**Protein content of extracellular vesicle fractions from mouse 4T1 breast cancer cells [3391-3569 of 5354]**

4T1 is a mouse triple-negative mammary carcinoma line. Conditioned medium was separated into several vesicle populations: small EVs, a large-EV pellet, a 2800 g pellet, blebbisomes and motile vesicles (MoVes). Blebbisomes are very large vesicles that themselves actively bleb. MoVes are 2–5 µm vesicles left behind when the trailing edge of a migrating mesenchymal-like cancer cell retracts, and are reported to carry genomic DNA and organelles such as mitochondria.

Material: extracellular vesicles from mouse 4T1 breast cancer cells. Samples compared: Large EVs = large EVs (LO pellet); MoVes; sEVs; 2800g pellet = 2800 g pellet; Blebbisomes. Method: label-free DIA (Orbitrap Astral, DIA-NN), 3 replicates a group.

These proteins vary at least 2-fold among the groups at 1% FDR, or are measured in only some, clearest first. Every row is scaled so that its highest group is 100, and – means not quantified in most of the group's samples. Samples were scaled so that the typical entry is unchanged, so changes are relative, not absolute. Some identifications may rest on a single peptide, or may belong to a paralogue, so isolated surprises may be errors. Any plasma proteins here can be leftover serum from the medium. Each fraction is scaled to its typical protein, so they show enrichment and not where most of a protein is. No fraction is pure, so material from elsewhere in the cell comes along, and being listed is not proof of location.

Copb2 (Coatomer subunit beta'): Large EVs = 88, MoVes = 33, sEVs = 63, 2800g pellet = 100, Blebbisomes = 39; Casd1 (N-acetylneuraminate (7)9-O-acetyltransferase): Large EVs = 18, MoVes = 100, sEVs = 28, 2800g pellet = 44, Blebbisomes = 39; Ptpn21 (Tyrosine-protein phosphatase non-receptor type 21): Large EVs = 100, MoVes = 49, sEVs = 43, 2800g pellet = 21, Blebbisomes = 88; Mad2l1 (Mitotic spindle assembly checkpoint protein MAD2A): Large EVs = 53, MoVes = 50, sEVs = 39, 2800g pellet = 33, Blebbisomes = 100; Ttc33 (Tetratricopeptide repeat protein 33): Large EVs = 100, MoVes = –, sEVs = 12, 2800g pellet = 84, Blebbisomes = –; Fbl (rRNA 2'-O-methyltransferase fibrillarin): Large EVs = 94, MoVes = –, sEVs = 100, 2800g pellet = 65, Blebbisomes = 38; Ugcg (Ceramide glucosyltransferase): Large EVs = 25, MoVes = 99, sEVs = 43, 2800g pellet = 38, Blebbisomes = 100; Atp5f1e (ATP synthase F(1) complex subunit epsilon, mitochondrial): Large EVs = 20, MoVes = 39, sEVs = –, 2800g pellet = 50, Blebbisomes = 100; Stx7 (Syntaxin-7): Large EVs = 47, MoVes = 36, sEVs = 100, 2800g pellet = 48, Blebbisomes = 47.
Polr1a (DNA-directed RNA polymerase I subunit RPA1): Large EVs = 31, MoVes = –, sEVs = 100, 2800g pellet = 19, Blebbisomes = 65; Rabif (Guanine nucleotide exchange factor MSS4): Large EVs = 93, MoVes = 79, sEVs = 32, 2800g pellet = 100, Blebbisomes = 45; Slc11a2 (Natural resistance-associated macrophage protein 2): Large EVs = 29, MoVes = 100, sEVs = 30, 2800g pellet = 57, Blebbisomes = 44; Rtf1 (RNA polymerase-associated protein RTF1 homolog): Large EVs = 48, MoVes = –, sEVs = 100, 2800g pellet = 38, Blebbisomes = 26; Slc15a4 (Solute carrier family 15 member 4): Large EVs = 25, MoVes = 100, sEVs = 62, 2800g pellet = 63, Blebbisomes = 74; Sbf1 (Myotubularin-related protein 5): Large EVs = 100, MoVes = 25, sEVs = 79, 2800g pellet = 51, Blebbisomes = 63; Adcy7 (Adenylate cyclase type 7): Large EVs = 50, MoVes = 39, sEVs = 100, 2800g pellet = 31, Blebbisomes = 39; Mob3a (MOB kinase activator 3A): Large EVs = 11, MoVes = –, sEVs = 100, 2800g pellet = –, Blebbisomes = –; Csk (Tyrosine-protein kinase CSK): Large EVs = 57, MoVes = 45, sEVs = 100, 2800g pellet = 27, Blebbisomes = 49.
Acin1 (Apoptotic chromatin condensation inducer in the nucleus): Large EVs = 59, MoVes = 19, sEVs = 100, 2800g pellet = 43, Blebbisomes = 60; Dnajc16 (DnaJ homolog subfamily C member 16): Large EVs = 12, MoVes = 100, sEVs = –, 2800g pellet = 13, Blebbisomes = 63; Adamts4 (A disintegrin and metalloproteinase with thrombospondin motifs 4): Large EVs = 16, MoVes = 53, sEVs = 100, 2800g pellet = 27, Blebbisomes = 25; Lsm7 (U6 snRNA-associated Sm-like protein LSm7): Large EVs = 100, MoVes = –, sEVs = 32, 2800g pellet = 63, Blebbisomes = 56; Nsa2 (Ribosome biogenesis protein NSA2 homolog): Large EVs = 15, MoVes = –, sEVs = 100, 2800g pellet = 71, Blebbisomes = –; Ifih1 (Interferon-induced helicase C domain-containing protein 1): Large EVs = 100, MoVes = 23, sEVs = 50, 2800g pellet = 42, Blebbisomes = 60; Gdpd2 (Glycerophosphoinositol inositolphosphodiesterase GDPD2): Large EVs = 12, MoVes = –, sEVs = 100, 2800g pellet = 13, Blebbisomes = 15; P2rx7 (P2X purinoceptor 7): Large EVs = 23, MoVes = 100, sEVs = 88, 2800g pellet = 28, Blebbisomes = –; Fmn1 (Formin-1): Large EVs = 100, MoVes = –, sEVs = 12, 2800g pellet = 28, Blebbisomes = 60.
Hspbp1 (Hsp70-binding protein 1): Large EVs = 61, MoVes = 40, sEVs = 38, 2800g pellet = 35, Blebbisomes = 100; Msln (Mesothelin): Large EVs = 40, MoVes = 100, sEVs = 79, 2800g pellet = 86, Blebbisomes = 31; Mat2b (Methionine adenosyltransferase 2 subunit beta): Large EVs = 100, MoVes = 22, sEVs = 86, 2800g pellet = 74, Blebbisomes = 47; Naa35 (N-alpha-acetyltransferase 35, NatC auxiliary subunit): Large EVs = 100, MoVes = 17, sEVs = 47, 2800g pellet = 61, Blebbisomes = 58; Eef2 (Elongation factor 2): Large EVs = 100, MoVes = 43, sEVs = 69, 2800g pellet = 77, Blebbisomes = 75; Cpa1 (Carboxypeptidase A1): Large EVs = 32, MoVes = –, sEVs = 100, 2800g pellet = –, Blebbisomes = 24; Traf4 (TNF receptor-associated factor 4): Large EVs = 14, MoVes = 37, sEVs = 100, 2800g pellet = 9, Blebbisomes = 28; Golga3 (Golgin subfamily A member 3): Large EVs = 100, MoVes = 30, sEVs = 27, 2800g pellet = 94, Blebbisomes = 34; Trpm7 (Transient receptor potential cation channel subfamily M member 7): Large EVs = 35, MoVes = 89, sEVs = 27, 2800g pellet = 57, Blebbisomes = 100.
Pter (N-acetyltaurine hydrolase): Large EVs = 100, MoVes = 15, sEVs = 44, 2800g pellet = 78, Blebbisomes = 27; Gbp2 (Guanylate-binding protein 2): Large EVs = 100, MoVes = 43, sEVs = 37, 2800g pellet = 81, Blebbisomes = 22; Cpped1 (Serine/threonine-protein phosphatase CPPED1): Large EVs = 64, MoVes = 100, sEVs = 34, 2800g pellet = 63, Blebbisomes = 20; Depdc1b (DEP domain-containing protein 1B): Large EVs = 18, MoVes = 50, sEVs = 100, 2800g pellet = –, Blebbisomes = 62; Arl6 (ADP-ribosylation factor-like protein 6): Large EVs = 47, MoVes = 14, sEVs = 100, 2800g pellet = 17, Blebbisomes = 37; Trip10 (Cdc42-interacting protein 4): Large EVs = 59, MoVes = 87, sEVs = 100, 2800g pellet = 40, Blebbisomes = 48; Pafah1b3 (Platelet-activating factor acetylhydrolase IB subunit alpha1): Large EVs = 100, MoVes = 30, sEVs = 46, 2800g pellet = 49, Blebbisomes = 56; Erg28 (Ergosterol biosynthetic protein 28 homolog): Large EVs = 32, MoVes = 74, sEVs = –, 2800g pellet = 98, Blebbisomes = 100; Noct (Nocturnin): Large EVs = 17, MoVes = 100, sEVs = 26, 2800g pellet = –, Blebbisomes = 77.
Bcl2l1 (Bcl-2-like protein 1): Large EVs = 19, MoVes = –, sEVs = –, 2800g pellet = 100, Blebbisomes = 63; Ccnyl1 (Cyclin-Y-like protein 1): Large EVs = 14, MoVes = 47, sEVs = 100, 2800g pellet = –, Blebbisomes = 34; Tmem185b (Transmembrane protein 185B): Large EVs = 21, MoVes = 89, sEVs = 24, 2800g pellet = 56, Blebbisomes = 100; Ace (Angiotensin-converting enzyme): Large EVs = 28, MoVes = 69, sEVs = 100, 2800g pellet = 65, Blebbisomes = 9; Ppfibp1 (Liprin-beta-1): Large EVs = 96, MoVes = 33, sEVs = 100, 2800g pellet = 55, Blebbisomes = 68; Tbc1d2 (TBC1 domain family member 2A): Large EVs = 100, MoVes = 26, sEVs = 60, 2800g pellet = 64, Blebbisomes = 97; Pigu (GPI-anchor transamidase component PIGU): Large EVs = 33, MoVes = 85, sEVs = –, 2800g pellet = 66, Blebbisomes = 100; Cenpe (Centromere-associated protein E): Large EVs = 22, MoVes = –, sEVs = 26, 2800g pellet = –, Blebbisomes = 100; Ctcf (Transcriptional repressor CTCF): Large EVs = 19, MoVes = –, sEVs = 100, 2800g pellet = 35, Blebbisomes = 19.
Q91V76 (Ester hydrolase C11orf54 homolog): Large EVs = 100, MoVes = 94, sEVs = 34, 2800g pellet = 78, Blebbisomes = 30; Psma5 (Proteasome subunit alpha type-5): Large EVs = 61, MoVes = 43, sEVs = 80, 2800g pellet = 100, Blebbisomes = 41; Stk38 (Serine/threonine-protein kinase 38): Large EVs = 57, MoVes = 41, sEVs = 100, 2800g pellet = 22, Blebbisomes = 83; Cdc34 (Ubiquitin-conjugating enzyme E2 R1): Large EVs = 51, MoVes = 70, sEVs = 84, 2800g pellet = 17, Blebbisomes = 100; Otulin (Ubiquitin thioesterase otulin): Large EVs = 23, MoVes = –, sEVs = 100, 2800g pellet = 14, Blebbisomes = 28; Cyba (Cytochrome b-245 light chain): Large EVs = 19, MoVes = 29, sEVs = –, 2800g pellet = 49, Blebbisomes = 100; Cdkn2c (Cyclin-dependent kinase 4 inhibitor C): Large EVs = 100, MoVes = –, sEVs = 38, 2800g pellet = 72, Blebbisomes = 26; Irs2 (Insulin receptor substrate 2): Large EVs = 74, MoVes = –, sEVs = 100, 2800g pellet = 16, Blebbisomes = 74; Gtf2a2 (Transcription initiation factor IIA subunit 2): Large EVs = 100, MoVes = –, sEVs = 33, 2800g pellet = 41, Blebbisomes = 21.
Rnf11 (RING finger protein 11): Large EVs = 39, MoVes = 78, sEVs = 100, 2800g pellet = 27, Blebbisomes = 57; Nmd3 (60S ribosomal export protein NMD3): Large EVs = 47, MoVes = 7, sEVs = 58, 2800g pellet = 20, Blebbisomes = 100; Adh7 (All-trans-retinol dehydrogenase [NAD(+)] ADH7): Large EVs = 89, MoVes = 82, sEVs = 44, 2800g pellet = 100, Blebbisomes = 24; Prep (Prolyl endopeptidase): Large EVs = 71, MoVes = 100, sEVs = 62, 2800g pellet = 56, Blebbisomes = 38; Eif6 (Eukaryotic translation initiation factor 6): Large EVs = 71, MoVes = 37, sEVs = 100, 2800g pellet = 54, Blebbisomes = 91; Clec2d (C-type lectin domain family 2 member D): Large EVs = 20, MoVes = 100, sEVs = 30, 2800g pellet = 32, Blebbisomes = 22; Fhl2 (Four and a half LIM domains protein 2): Large EVs = 88, MoVes = 31, sEVs = 100, 2800g pellet = 33, Blebbisomes = 87; Nt5c2 (Cytosolic purine 5'-nucleotidase): Large EVs = 100, MoVes = 48, sEVs = 39, 2800g pellet = 90, Blebbisomes = 61; Psma2 (Proteasome subunit alpha type-2): Large EVs = 64, MoVes = 38, sEVs = 63, 2800g pellet = 100, Blebbisomes = 36.
Ostf1 (Osteoclast-stimulating factor 1): Large EVs = 77, MoVes = 40, sEVs = 100, 2800g pellet = 36, Blebbisomes = 51; Rabgap1 (Rab GTPase-activating protein 1): Large EVs = 100, MoVes = 27, sEVs = 41, 2800g pellet = 48, Blebbisomes = 61; Plekho2 (Pleckstrin homology domain-containing family O member 2): Large EVs = 25, MoVes = 16, sEVs = 100, 2800g pellet = 85, Blebbisomes = –; Tgfb1 (Transforming growth factor beta-1 proprotein): Large EVs = 14, MoVes = 100, sEVs = 69, 2800g pellet = 29, Blebbisomes = 19; Ube2c (Ubiquitin-conjugating enzyme E2 C): Large EVs = 21, MoVes = 23, sEVs = 31, 2800g pellet = –, Blebbisomes = 100; Map3k2 (Mitogen-activated protein kinase kinase kinase 2): Large EVs = 100, MoVes = –, sEVs = 96, 2800g pellet = 20, Blebbisomes = 50; Med23 (Mediator of RNA polymerase II transcription subunit 23): Large EVs = 35, MoVes = –, sEVs = 100, 2800g pellet = 44, Blebbisomes = 29; Dennd10 (DENN domain-containing protein 10): Large EVs = 100, MoVes = 16, sEVs = 59, 2800g pellet = 43, Blebbisomes = 86; Higd2a (HIG1 domain family member 2A): Large EVs = 11, MoVes = 49, sEVs = 11, 2800g pellet = 100, Blebbisomes = 49.
Ints8 (Integrator complex subunit 8): Large EVs = 28, MoVes = –, sEVs = 100, 2800g pellet = 19, Blebbisomes = 25; Hax1 (HCLS1-associated protein X-1): Large EVs = 10, MoVes = 18, sEVs = 10, 2800g pellet = 14, Blebbisomes = 100; Mob2 (MOB kinase activator 2): Large EVs = 100, MoVes = 23, sEVs = 72, 2800g pellet = 31, Blebbisomes = 75; Stim1 (Stromal interaction molecule 1): Large EVs = 35, MoVes = 100, sEVs = 16, 2800g pellet = 72, Blebbisomes = 67; Fzd6 (Frizzled-6): Large EVs = 28, MoVes = 100, sEVs = 46, 2800g pellet = 39, Blebbisomes = 44; Brd2 (Bromodomain-containing protein 2): Large EVs = 10, MoVes = –, sEVs = 100, 2800g pellet = –, Blebbisomes = –; Psmb7 (Proteasome subunit beta type-7): Large EVs = 68, MoVes = 46, sEVs = 72, 2800g pellet = 100, Blebbisomes = 36; Cldnd1 (Claudin domain-containing protein 1): Large EVs = 47, MoVes = 100, sEVs = 78, 2800g pellet = 42, Blebbisomes = 37; Fblim1 (Filamin-binding LIM protein 1): Large EVs = 46, MoVes = 30, sEVs = 100, 2800g pellet = 28, Blebbisomes = 60.
Osbpl8 (Oxysterol-binding protein-related protein 8): Large EVs = 96, MoVes = 25, sEVs = 25, 2800g pellet = 78, Blebbisomes = 100; Pex2 (Peroxisome biogenesis factor 2): Large EVs = 26, MoVes = –, sEVs = –, 2800g pellet = 100, Blebbisomes = 76; Herc4 (Probable E3 ubiquitin-protein ligase HERC4): Large EVs = 100, MoVes = 27, sEVs = 93, 2800g pellet = 58, Blebbisomes = 71; Zc3h4 (Zinc finger CCCH domain-containing protein 4): Large EVs = 40, MoVes = –, sEVs = 13, 2800g pellet = 100, Blebbisomes = –; Ppia (Peptidyl-prolyl cis-trans isomerase A): Large EVs = 79, MoVes = 100, sEVs = 80, 2800g pellet = 37, Blebbisomes = 78; Stn1 (CST complex subunit STN1): Large EVs = 66, MoVes = –, sEVs = 100, 2800g pellet = 25, Blebbisomes = 40; Dym (Dymeclin): Large EVs = 54, MoVes = –, sEVs = 15, 2800g pellet = 100, Blebbisomes = 38; Rmnd1 (Required for meiotic nuclear division protein 1 homolog): Large EVs = 17, MoVes = 100, sEVs = 37, 2800g pellet = 81, Blebbisomes = 81; Nup188 (Nucleoporin NUP188): Large EVs = 32, MoVes = 25, sEVs = 39, 2800g pellet = 38, Blebbisomes = 100.
Mtfmt (Methionyl-tRNA formyltransferase, mitochondrial): Large EVs = 16, MoVes = 100, sEVs = –, 2800g pellet = 29, Blebbisomes = 83; Csnk1g2 (Casein kinase I isoform gamma-2): Large EVs = 19, MoVes = –, sEVs = 100, 2800g pellet = –, Blebbisomes = 16; Snx27 (Sorting nexin-27): Large EVs = 91, MoVes = 56, sEVs = 100, 2800g pellet = 33, Blebbisomes = 74; Tmem41b (Transmembrane protein 41B): Large EVs = 11, MoVes = 74, sEVs = –, 2800g pellet = –, Blebbisomes = 100; Add1 (Alpha-adducin): Large EVs = 98, MoVes = 24, sEVs = 53, 2800g pellet = 100, Blebbisomes = 60; Tmem132a (Transmembrane protein 132A): Large EVs = 40, MoVes = 96, sEVs = 100, 2800g pellet = 77, Blebbisomes = 46; Rgs19 (Regulator of G-protein signaling 19): Large EVs = 34, MoVes = 25, sEVs = 100, 2800g pellet = 18, Blebbisomes = 19; Vcl (Vinculin): Large EVs = 84, MoVes = 100, sEVs = 42, 2800g pellet = 79, Blebbisomes = 73; Tvp23b (Golgi apparatus membrane protein TVP23 homolog B): Large EVs = 43, MoVes = 25, sEVs = 23, 2800g pellet = 100, Blebbisomes = 41.
Rhpn2 (Rhophilin-2): Large EVs = 100, MoVes = 35, sEVs = 50, 2800g pellet = 21, Blebbisomes = 40; Cox17 (Cytochrome c oxidase copper chaperone): Large EVs = 9, MoVes = –, sEVs = –, 2800g pellet = –, Blebbisomes = 100; Ccl20 (C-C motif chemokine 20): Large EVs = 28, MoVes = 20, sEVs = 32, 2800g pellet = 100, Blebbisomes = –; Pex1 (Peroxisomal ATPase PEX1): Large EVs = 81, MoVes = –, sEVs = –, 2800g pellet = 16, Blebbisomes = 100; Bcl2l13 (Bcl-2-like protein 13): Large EVs = 35, MoVes = 32, sEVs = 16, 2800g pellet = 100, Blebbisomes = 29; Tmem50b (Transmembrane protein 50B): Large EVs = 28, MoVes = 100, sEVs = 25, 2800g pellet = 47, Blebbisomes = 51; Slmap (Sarcolemmal membrane-associated protein): Large EVs = 29, MoVes = 17, sEVs = 11, 2800g pellet = 100, Blebbisomes = 16; Arg1 (Arginase-1): Large EVs = 34, MoVes = 100, sEVs = 14, 2800g pellet = 60, Blebbisomes = 46; Bloc1s1 (Biogenesis of lysosome-related organelles complex 1 subunit 1): Large EVs = 84, MoVes = –, sEVs = 28, 2800g pellet = 100, Blebbisomes = 42.
Tsc22d1 (TSC22 domain family protein 1): Large EVs = 100, MoVes = 21, sEVs = 60, 2800g pellet = 81, Blebbisomes = 49; Epha1 (Ephrin type-A receptor 1): Large EVs = 43, MoVes = 39, sEVs = 100, 2800g pellet = 15, Blebbisomes = 25; Tbl3 (Transducin beta-like protein 3): Large EVs = 26, MoVes = –, sEVs = 100, 2800g pellet = 45, Blebbisomes = 35; Xaf1 (XIAP-associated factor 1): Large EVs = 100, MoVes = –, sEVs = 65, 2800g pellet = 18, Blebbisomes = –; Ift140 (Intraflagellar transport protein 140 homolog): Large EVs = 76, MoVes = 10, sEVs = 100, 2800g pellet = –, Blebbisomes = 78; Mtss1 (Protein MTSS 1): Large EVs = 50, MoVes = 51, sEVs = 100, 2800g pellet = 42, Blebbisomes = 22; Impa1 (Inositol monophosphatase 1): Large EVs = 100, MoVes = 48, sEVs = 39, 2800g pellet = 91, Blebbisomes = 51; Osbpl9 (Oxysterol-binding protein-related protein 9): Large EVs = 100, MoVes = 22, sEVs = 68, 2800g pellet = 45, Blebbisomes = 75; Dnajc9 (DnaJ homolog subfamily C member 9): Large EVs = 92, MoVes = –, sEVs = 21, 2800g pellet = 81, Blebbisomes = 100.
Wipf2 (WAS/WASL-interacting protein family member 2): Large EVs = 44, MoVes = –, sEVs = 100, 2800g pellet = 19, Blebbisomes = 36; Cmtm6 (CKLF-like MARVEL transmembrane domain-containing protein 6): Large EVs = 42, MoVes = 43, sEVs = 25, 2800g pellet = 100, Blebbisomes = 33; Slc29a3 (Equilibrative nucleoside transporter 3): Large EVs = 30, MoVes = 100, sEVs = 37, 2800g pellet = 74, Blebbisomes = 44; Mtfr1 (Mitochondrial fission regulator 1): Large EVs = 38, MoVes = –, sEVs = 10, 2800g pellet = 100, Blebbisomes = 49; Ppme1 (Protein phosphatase methylesterase 1): Large EVs = 100, MoVes = 34, sEVs = 72, 2800g pellet = 87, Blebbisomes = 77; Rab32 (Ras-related protein Rab-32): Large EVs = 82, MoVes = 38, sEVs = 100, 2800g pellet = 37, Blebbisomes = 69; Tmem62 (Transmembrane protein 62): Large EVs = 14, MoVes = 100, sEVs = 29, 2800g pellet = 24, Blebbisomes = 21; Mmp3 (Stromelysin-1): Large EVs = 36, MoVes = 58, sEVs = 85, 2800g pellet = 100, Blebbisomes = 32; Tmem63b (Mechanosensitive cation channel TMEM63B): Large EVs = 55, MoVes = 68, sEVs = 39, 2800g pellet = 100, Blebbisomes = 88.
Cdk11b (Cyclin-dependent kinase 11B): Large EVs = 51, MoVes = –, sEVs = 100, 2800g pellet = 24, Blebbisomes = 36; Pdgfb (Platelet-derived growth factor subunit B): Large EVs = 8, MoVes = 47, sEVs = 100, 2800g pellet = 37, Blebbisomes = –; Cdc42ep1 (Cdc42 effector protein 1): Large EVs = 78, MoVes = 26, sEVs = 100, 2800g pellet = 23, Blebbisomes = 88; Tmem147 (BOS complex subunit TMEM147): Large EVs = 22, MoVes = 100, sEVs = –, 2800g pellet = 87, Blebbisomes = 68; Rab4b (Ras-related protein Rab-4B): Large EVs = 84, MoVes = 21, sEVs = 73, 2800g pellet = 100, Blebbisomes = 29; Smo (Protein smoothened): Large EVs = 33, MoVes = 100, sEVs = 25, 2800g pellet = 54, Blebbisomes = 25; Abcb6 (ATP-binding cassette sub-family B member 6): Large EVs = 46, MoVes = 37, sEVs = 18, 2800g pellet = 100, Blebbisomes = 73; Q8K207 (Uncharacterized protein C1orf21 homolog): Large EVs = 14, MoVes = 18, sEVs = 100, 2800g pellet = 9, Blebbisomes = –; Prkaa1 (5'-AMP-activated protein kinase catalytic subunit alpha-1): Large EVs = 84, MoVes = 34, sEVs = 100, 2800g pellet = 39, Blebbisomes = 70.
Psmb4 (Proteasome subunit beta type-4): Large EVs = 84, MoVes = 36, sEVs = 72, 2800g pellet = 100, Blebbisomes = 38; Pogz (Pogo transposable element with ZNF domain): Large EVs = 44, MoVes = –, sEVs = 100, 2800g pellet = 23, Blebbisomes = –; Get4 (Golgi to ER traffic protein 4 homolog): Large EVs = 79, MoVes = 18, sEVs = 42, 2800g pellet = 29, Blebbisomes = 100; Alkbh7 (Alpha-ketoglutarate-dependent dioxygenase alkB homolog 7, mitochondrial): Large EVs = 16, MoVes = 100, sEVs = –, 2800g pellet = 22, Blebbisomes = 87; Stk16 (Serine/threonine-protein kinase 16): Large EVs = 47, MoVes = 43, sEVs = 100, 2800g pellet = 22, Blebbisomes = 61; Slc2a1 (Solute carrier family 2, facilitated glucose transporter member 1): Large EVs = 36, MoVes = 70, sEVs = 38, 2800g pellet = 40, Blebbisomes = 100; Pet117 (Protein PET117 homolog, mitochondrial): Large EVs = –, MoVes = –, sEVs = –, 2800g pellet = 24, Blebbisomes = 100; Rhobtb3 (Rho-related BTB domain-containing protein 3): Large EVs = 25, MoVes = 39, sEVs = 100, 2800g pellet = 11, Blebbisomes = 40; Adgrl1 (Adhesion G protein-coupled receptor L1): Large EVs = 11, MoVes = 100, sEVs = 62, 2800g pellet = 27, Blebbisomes = 38.
Lmbrd2 (G-protein coupled receptor-associated protein LMBRD2): Large EVs = 38, MoVes = 31, sEVs = 24, 2800g pellet = 100, Blebbisomes = 30; Mdh1 (Malate dehydrogenase, cytoplasmic): Large EVs = 95, MoVes = 100, sEVs = 50, 2800g pellet = 97, Blebbisomes = 45; Stmn1 (Stathmin): Large EVs = 46, MoVes = 45, sEVs = 57, 2800g pellet = 37, Blebbisomes = 100; Srsf10 (Serine/arginine-rich splicing factor 10): Large EVs = 28, MoVes = –, sEVs = 100, 2800g pellet = 39, Blebbisomes = 20; Bfar (Bifunctional apoptosis regulator): Large EVs = 14, MoVes = 100, sEVs = –, 2800g pellet = 8, Blebbisomes = 56; Nub1 (NEDD8 ultimate buster 1): Large EVs = 100, MoVes = 27, sEVs = 82, 2800g pellet = 25, Blebbisomes = 63; Commd8 (COMM domain-containing protein 8): Large EVs = 100, MoVes = –, sEVs = 26, 2800g pellet = 75, Blebbisomes = 39; Babam2 (BRISC and BRCA1-A complex member 2): Large EVs = 100, MoVes = –, sEVs = 83, 2800g pellet = 92, Blebbisomes = 38; Ola1 (Obg-like ATPase 1): Large EVs = 100, MoVes = 37, sEVs = 74, 2800g pellet = 55, Blebbisomes = 67.
Numa1 (Nuclear mitotic apparatus protein 1): Large EVs = 99, MoVes = –, sEVs = 100, 2800g pellet = 89, Blebbisomes = 32; Plekhh3 (Pleckstrin homology domain-containing family H member 3): Large EVs = 51, MoVes = 72, sEVs = 100, 2800g pellet = 17, Blebbisomes = 63; Fndc3a (Fibronectin type-III domain-containing protein 3A): Large EVs = 100, MoVes = 22, sEVs = 31, 2800g pellet = 59, Blebbisomes = 33; Sgpp1 (Sphingosine-1-phosphate phosphatase 1): Large EVs = 34, MoVes = 17, sEVs = –, 2800g pellet = 100, Blebbisomes = 54; Pfn1 (Profilin-1): Large EVs = 82, MoVes = 100, sEVs = 84, 2800g pellet = 42, Blebbisomes = 81; Akr1a1 (Aldo-keto reductase family 1 member A1): Large EVs = 69, MoVes = 100, sEVs = 67, 2800g pellet = 37, Blebbisomes = 47; Adh5 (Alcohol dehydrogenase class-3): Large EVs = 95, MoVes = 36, sEVs = 100, 2800g pellet = 66, Blebbisomes = 47; Acbd5 (Acyl-CoA-binding domain-containing protein 5): Large EVs = 27, MoVes = –, sEVs = 33, 2800g pellet = 100, Blebbisomes = 23; Ascc3 (Activating signal cointegrator 1 complex subunit 3): Large EVs = 100, MoVes = –, sEVs = 72, 2800g pellet = 16, Blebbisomes = 81.
Tom1l2 (TOM1-like protein 2): Large EVs = 48, MoVes = 43, sEVs = 100, 2800g pellet = 27, Blebbisomes = 58; Polr1b (DNA-directed RNA polymerase I subunit RPA2): Large EVs = 42, MoVes = –, sEVs = 100, 2800g pellet = 23, Blebbisomes = 58; Chm (Rab proteins geranylgeranyltransferase component A 1): Large EVs = 100, MoVes = 31, sEVs = 74, 2800g pellet = 87, Blebbisomes = 31; Rpl7l1 (Large ribosomal subunit protein uL30-like 1): Large EVs = 24, MoVes = –, sEVs = 65, 2800g pellet = 100, Blebbisomes = 25; Nmral1 (NmrA-like family domain-containing protein 1): Large EVs = 100, MoVes = 38, sEVs = 61, 2800g pellet = 25, Blebbisomes = 42; Pdap1 (28 kDa heat- and acid-stable phosphoprotein): Large EVs = 43, MoVes = 58, sEVs = 100, 2800g pellet = 27, Blebbisomes = 74; Cyth3 (Cytohesin-3): Large EVs = 24, MoVes = –, sEVs = 100, 2800g pellet = 12, Blebbisomes = 68; Khnyn (Protein KHNYN): Large EVs = 46, MoVes = –, sEVs = 100, 2800g pellet = 16, Blebbisomes = 20.